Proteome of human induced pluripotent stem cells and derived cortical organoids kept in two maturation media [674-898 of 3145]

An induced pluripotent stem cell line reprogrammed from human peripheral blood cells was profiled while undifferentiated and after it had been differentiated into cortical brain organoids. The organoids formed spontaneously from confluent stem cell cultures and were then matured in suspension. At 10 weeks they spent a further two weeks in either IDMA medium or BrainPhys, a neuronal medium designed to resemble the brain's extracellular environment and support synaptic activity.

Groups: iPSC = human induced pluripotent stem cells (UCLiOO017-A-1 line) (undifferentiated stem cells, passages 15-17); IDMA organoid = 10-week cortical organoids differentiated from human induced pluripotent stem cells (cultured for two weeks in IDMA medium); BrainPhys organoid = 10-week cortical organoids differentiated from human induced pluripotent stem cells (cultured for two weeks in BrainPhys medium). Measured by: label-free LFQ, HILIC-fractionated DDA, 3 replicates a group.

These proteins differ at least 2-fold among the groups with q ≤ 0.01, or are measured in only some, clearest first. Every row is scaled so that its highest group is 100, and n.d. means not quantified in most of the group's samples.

Gene name	Protein	iPSC	IDMA organoid	BrainPhys organoid
GIGYF2	GRB10-interacting GYF protein 2	100	12	9
RFC5	Replication factor C subunit 5	100	18	7
TUBB2B	Tubulin beta-2B chain	16	100	84
SUZ12	Polycomb protein SUZ12	100	13	15
PURB	Transcriptional regulator protein Pur-beta	11	100	70
CERS2	Ceramide synthase 2	100	9	n.d.
HK1	Hexokinase-1	17	72	100
LYAR	Cell growth-regulating nucleolar protein	100	13	n.d.
CSTF2T	Cleavage stimulation factor subunit 2 tau variant	100	19	11
CRLF3	Cytokine receptor-like factor 3	100	13	12
MMP14	Matrix metalloproteinase-14	100	8	13
MTMR12	Myotubularin-related protein 12	100	21	9
INTS1	Integrator complex subunit 1	100	8	11
ACAT1	Acetyl-CoA acetyltransferase, mitochondrial	14	59	100
WDR75	WD repeat-containing protein 75	100	7	10
RFC4	Replication factor C subunit 4	100	11	6
USP19	Ubiquitin carboxyl-terminal hydrolase 19	100	35	12
UBASH3B	Ubiquitin-associated and SH3 domain-containing protein B	9	38	100
INTS13	Integrator complex subunit 13	100	15	7
SWAP70	Switch-associated protein 70	100	33	11
IGF2BP3	Insulin-like growth factor 2 mRNA-binding protein 3	100	14	22
MBLAC2	Acyl-coenzyme A thioesterase MBLAC2	13	81	100
HMBS	Porphobilinogen deaminase	100	9	12
PGM2L1	Glucose 1,6-bisphosphate synthase	14	100	54
RAPH1	Ras-associated and pleckstrin homology domains-containing protein 1	7	100	20
WWC1	Protein KIBRA	10	100	67
KRR1	KRR1 small subunit processome component homolog	100	11	11
ACTR10	Actin-related protein 10	12	100	71
PAICS	Bifunctional phosphoribosylaminoimidazole carboxylase/phosphoribosylaminoimidazole succinocarboxamide synthetase	100	18	18
DCP1B	mRNA-decapping enzyme 1B	100	12	13
NPTN	Neuroplastin	16	65	100
ECD	Protein ecdysoneless homolog	100	10	12
PPM1G	Protein phosphatase 1G	100	26	13
CASC3	Protein CASC3	100	9	n.d.
ATP5F1C	ATP synthase F(1) complex subunit gamma, mitochondrial	17	76	100
NUDT2	Bis(5'-nucleosyl)-tetraphosphatase [asymmetrical]	16	87	100
NBN	Nibrin	100	6	n.d.
TXLNA	Alpha-taxilin	100	23	16
ITGB5	Integrin beta-5	100	5	n.d.
SUMO1	Small ubiquitin-related modifier 1	100	14	n.d.
PRCC	Proline-rich protein PRCC	100	41	13
ERGIC1	Endoplasmic reticulum-Golgi intermediate compartment protein 1	15	49	100
BRAT1	Integrator complex assembly factor BRAT1	100	11	9
MED15	Mediator of RNA polymerase II transcription subunit 15	100	19	10
GGH	Gamma-glutamyl hydrolase	15	92	100
TMEM11	Transmembrane protein 11, mitochondrial	12	77	100
GTF3C4	General transcription factor 3C polypeptide 4	100	15	18
UTP4	U3 small nucleolar RNA-associated protein 4 homolog	100	13	14
RPAP1	RNA polymerase II-associated protein 1	100	26	9
ARHGAP12	Rho GTPase-activating protein 12	100	14	n.d.
TMA16	Translation machinery-associated protein 16	100	13	n.d.
DNAJB2	DnaJ homolog subfamily B member 2	15	100	52
NUP35	Nucleoporin NUP35	100	17	19
ASS1	Argininosuccinate synthase	30	11	100
TUBB3	Tubulin beta-3 chain	6	80	100
TRIM36	E3 ubiquitin-protein ligase TRIM36	8	100	28
NCDN	Neurochondrin	17	100	75
SRPK1	SRSF protein kinase 1	100	31	11
SUPT16H	FACT complex subunit SPT16	100	23	18
TTYH3	Protein tweety homolog 3	9	52	100
VIRMA	Protein virilizer homolog	100	42	11
DDX10	Probable ATP-dependent RNA helicase DDX10	100	9	n.d.
PAFAH1B3	Platelet-activating factor acetylhydrolase IB subunit alpha1	11	100	44
UMPS	Uridine 5'-monophosphate synthase	100	15	29
PNPO	Pyridoxine-5'-phosphate oxidase	13	100	100
BICD2	Protein bicaudal D homolog 2	100	36	14
NIPBL	Nipped-B-like protein	100	26	10
MYH9	Myosin-9	100	19	29
FUT8	Alpha-(1,6)-fucosyltransferase	8	92	100
ACSL1	Long-chain-fatty-acid--CoA ligase 1	15	72	100
APC	Adenomatous polyposis coli protein	16	100	20
SARNP	SAP domain-containing ribonucleoprotein	100	42	11
LEO1	RNA polymerase-associated protein LEO1	100	25	15
RPUSD2	Pseudouridylate synthase RPUSD2	100	8	n.d.
MSMO1	Methylsterol monooxygenase 1	9	78	100
GNAS	Guanine nucleotide-binding protein G(s) subunit alpha isoforms XLas	18	100	87
CFL2	Cofilin-2	14	61	100
ITPR3	Inositol 1,4,5-trisphosphate-gated calcium channel ITPR3	100	5	n.d.
TMEM70	Transmembrane protein 70, mitochondrial	14	60	100
CEP170	Centrosomal protein of 170 kDa	17	100	41
CKB	Creatine kinase B-type	19	89	100
PPAN	Suppressor of SWI4 1 homolog	100	8	n.d.
IRGQ	Immunity-related GTPase family Q protein	19	100	92
LANCL2	LanC-like protein 2	15	60	100
POLR3E	DNA-directed RNA polymerase III subunit RPC5	100	12	n.d.
PQBP1	Polyglutamine-binding protein 1	100	28	12
ATP6V1A	V-type proton ATPase catalytic subunit A	19	85	100
NOL10	Nucleolar protein 10	100	17	7
HELZ	Probable helicase with zinc finger domain	100	11	14
METAP2	Methionine aminopeptidase 2	100	16	17
SKP1	S-phase kinase-associated protein 1	100	46	14
PSME3	Proteasome activator complex subunit 3	100	22	18
PRPF40A	Pre-mRNA-processing factor 40 homolog A	100	37	17
NUP62	Nuclear pore glycoprotein p62	100	40	16
HMGB2	High mobility group protein B2	100	70	15
MARCKS	Myristoylated alanine-rich C-kinase substrate	17	100	57
MTCH2	Mitochondrial carrier homolog 2	18	40	100
SUCLA2	Succinate--CoA ligase [ADP-forming] subunit beta, mitochondrial	15	41	100
SPC24	Kinetochore protein Spc24	100	12	n.d.
PATL1	Protein PAT1 homolog 1	100	44	13
MFAP1	Microfibrillar-associated protein 1	100	30	17
DPY19L1	Protein C-mannosyl-transferase DPY19L1	8	36	100
LRCH2	Leucine-rich repeat and calponin homology domain-containing protein 2	15	100	31
ARHGEF1	Rho guanine nucleotide exchange factor 1	100	12	15
METTL2B	tRNA N(3)-cytidine methyltransferase METTL2B	100	8	n.d.
LRRFIP1	Leucine-rich repeat flightless-interacting protein 1	100	17	22
FEN1	Flap endonuclease 1	100	22	20
CDC5L	Cell division cycle 5-like protein	100	36	19
LMNA	Prelamin-A/C	100	15	26
PAPOLA	Poly(A) polymerase alpha	100	20	7
LIMA1	LIM domain and actin-binding protein 1	100	38	11
GATD1	Glutamine amidotransferase-like class 1 domain-containing protein 1	10	100	63
ATP5PD	ATP synthase peripheral stalk subunit d, mitochondrial	16	47	100
DSTN	Destrin	14	70	100
ATRN	Attractin	18	81	100
SF3B2	Splicing factor 3B subunit 2	100	49	17
MYCBP2	E3 ubiquitin-protein ligase MYCBP2	17	100	75
RTF1	RNA polymerase-associated protein RTF1 homolog	100	44	19
SLAIN2	SLAIN motif-containing protein 2	49	100	10
RPL23A	Large ribosomal subunit protein uL23	100	27	18
MTHFD1L	Monofunctional C1-tetrahydrofolate synthase, mitochondrial	100	10	19
NDUFB7	NADH dehydrogenase [ubiquinone] 1 beta subcomplex subunit 7	15	54	100
CHD4	Chromodomain-helicase-DNA-binding protein 4	100	32	16
TBCK	TBC domain-containing protein kinase-like protein	15	100	95
SLC2A1	Solute carrier family 2, facilitated glucose transporter member 1	100	13	18
ZNF687	Zinc finger protein 687	100	13	n.d.
IDH3G	Isocitrate dehydrogenase [NAD] subunit gamma, mitochondrial	10	60	100
SNRPA1	U2 small nuclear ribonucleoprotein A'	100	29	19
UTP11	Probable U3 small nucleolar RNA-associated protein 11	100	13	10
RFC2	Replication factor C subunit 2	100	23	18
POLA2	DNA polymerase alpha subunit B	100	10	n.d.
LAMP2	Lysosome-associated membrane glycoprotein 2	12	96	100
SESTD1	SEC14 domain and spectrin repeat-containing protein 1	11	100	72
SUCLG1	Succinate--CoA ligase [ADP/GDP-forming] subunit alpha, mitochondrial	15	43	100
BRD2	Bromodomain-containing protein 2	100	51	15
HNRNPAB	Heterogeneous nuclear ribonucleoprotein A/B	100	14	7
EXOSC9	Exosome complex component RRP45	100	17	16
PACSIN1	Protein kinase C and casein kinase substrate in neurons protein 1	11	71	100
NOSIP	Nitric oxide synthase-interacting protein	100	29	10
NEO1	Neogenin	12	100	12
NDUFB1	NADH dehydrogenase [ubiquinone] 1 beta subcomplex subunit 1	12	69	100
SEC23IP	SEC23-interacting protein	100	24	18
DDAH2	Putative hydrolase DDAH2	14	100	64
WDR13	WD repeat-containing protein 13	19	100	83
SLC30A9	Proton-coupled zinc antiporter SLC30A9, mitochondrial	19	92	100
CANX	Calnexin	21	68	100
NUP43	Nucleoporin Nup43	100	25	12
RRP7A	Ribosomal RNA-processing protein 7 homolog A	100	10	n.d.
SRA1	Steroid receptor RNA activator 1	100	13	19
MAOA	Amine oxidase [flavin-containing] A	6	89	100
GUK1	Guanylate kinase	13	100	83
ZNF787	Zinc finger protein 787	100	24	14
TOMM34	Mitochondrial import receptor subunit TOM34	100	17	10
RPL22	Large ribosomal subunit protein eL22	100	14	n.d.
USP8	Ubiquitin carboxyl-terminal hydrolase 8	100	28	9
SCD	Stearoyl-CoA desaturase	100	33	12
ADD2	Beta-adducin	20	100	76
CTBP1	C-terminal-binding protein 1	21	100	79
TARS1	Threonine--tRNA ligase 1, cytoplasmic	100	21	28
TIPRL	TIP41-like protein	17	100	81
TUBA1B	Tubulin alpha-1B chain	18	69	100
RANBP2	E3 SUMO-protein ligase RanBP2	100	28	22
RRP8	Ribosomal RNA-processing protein 8	100	21	8
ASNS	Asparagine synthetase [glutamine-hydrolyzing]	100	21	23
BUD23	18S rRNA (guanine-N(7))-methyltransferase	100	14	n.d.
YLPM1	YLP motif-containing protein 1	100	58	17
DDX47	Probable ATP-dependent RNA helicase DDX47	100	17	15
NUP98	Nuclear pore complex protein Nup98-Nup96	100	26	20
SPTBN2	Spectrin beta chain, non-erythrocytic 2	20	100	77
CYRIB	CYFIP-related Rac1 interactor B	16	67	100
EML1	Echinoderm microtubule-associated protein-like 1	12	100	43
KRAS	GTPase KRas	19	100	94
KIF21A	Kinesin-like protein KIF21A	23	100	92
GLE1	mRNA export factor GLE1	100	13	n.d.
BSDC1	BSD domain-containing protein 1	100	37	10
PWP1	Periodic tryptophan protein 1 homolog	100	16	16
TTC27	Tetratricopeptide repeat protein 27	100	28	12
LIG3	DNA ligase 3	100	33	16
FSTL1	Follistatin-related protein 1	100	11	9
XRN1	5'-3' exoribonuclease 1	100	87	12
KLHL7	Kelch-like protein 7	100	8	n.d.
NCKAP1	Nck-associated protein 1	17	100	59
AP2B1	AP-2 complex subunit beta	19	100	92
FXR1	RNA-binding protein FXR1	100	26	20
ANKS1B	Ankyrin repeat and sterile alpha motif domain-containing protein 1B	n.d.	100	9
MACROD1	ADP-ribose glycohydrolase MACROD1	9	82	100
MAGI3	Membrane-associated guanylate kinase, WW and PDZ domain-containing protein 3	7	100	39
DCTN3	Dynactin subunit 3	17	100	90
TOLLIP	Toll-interacting protein	15	85	100
SAP30BP	SAP30-binding protein	100	28	17
EDIL3	EGF-like repeat and discoidin I-like domain-containing protein 3	12	23	100
SPAG7	Sperm-associated antigen 7	100	19	n.d.
THNSL1	Threonine synthase-like 1	13	69	100
IMP3	U3 small nucleolar ribonucleoprotein protein IMP3	100	14	n.d.
SF1	Splicing factor 1	100	20	14
INPP5F	Phosphatidylinositide phosphatase SAC2	19	96	100
INPP5A	Inositol polyphosphate-5-phosphatase A	11	40	100
CCDC9	Coiled-coil domain-containing protein 9	100	11	n.d.
WNK3	Serine/threonine-protein kinase WNK3	100	96	18
YTHDF3	YTH domain-containing family protein 3	100	54	14
WDR46	WD repeat-containing protein 46	100	17	22
BRSK2	Serine/threonine-protein kinase BRSK2	16	100	72
ACYP1	Acylphosphatase-1	20	100	17
NELFA	Negative elongation factor A	100	40	9
TBL3	Transducin beta-like protein 3	100	14	19
AFG2A	ATPase family gene 2 protein homolog A	100	15	n.d.
DFFA	DNA fragmentation factor subunit alpha	100	55	15
EHMT2	Histone-lysine N-methyltransferase EHMT2	100	21	12
EDF1	Endothelial differentiation-related factor 1	100	41	17
ATP5PB	ATP synthase peripheral stalk subunit b, mitochondrial	19	57	100
ZNF512B	Zinc finger protein 512B	n.d.	100	9
TTL	Tubulin--tyrosine ligase	11	63	100
DHX16	Pre-mRNA-splicing factor ATP-dependent RNA helicase DHX16	100	12	21
AAMP	Angio-associated migratory cell protein	100	20	10
MCM3AP	Germinal-center associated nuclear protein	100	16	n.d.
CDC73	Parafibromin	100	28	17
SSRP1	FACT complex subunit SSRP1	100	39	21
SEPTIN10	Septin-10	100	16	11
INTS7	Integrator complex subunit 7	100	16	n.d.
TRIP4	Activating signal cointegrator 1	100	11	n.d.
SGSH	N-sulphoglucosamine sulphohydrolase	13	40	100
WASHC2C	WASH complex subunit 2C	100	30	17
NRDC	Nardilysin	100	19	27
ASCC3	Activating signal cointegrator 1 complex subunit 3	100	16	14
SNX30	Sorting nexin-30	15	56	100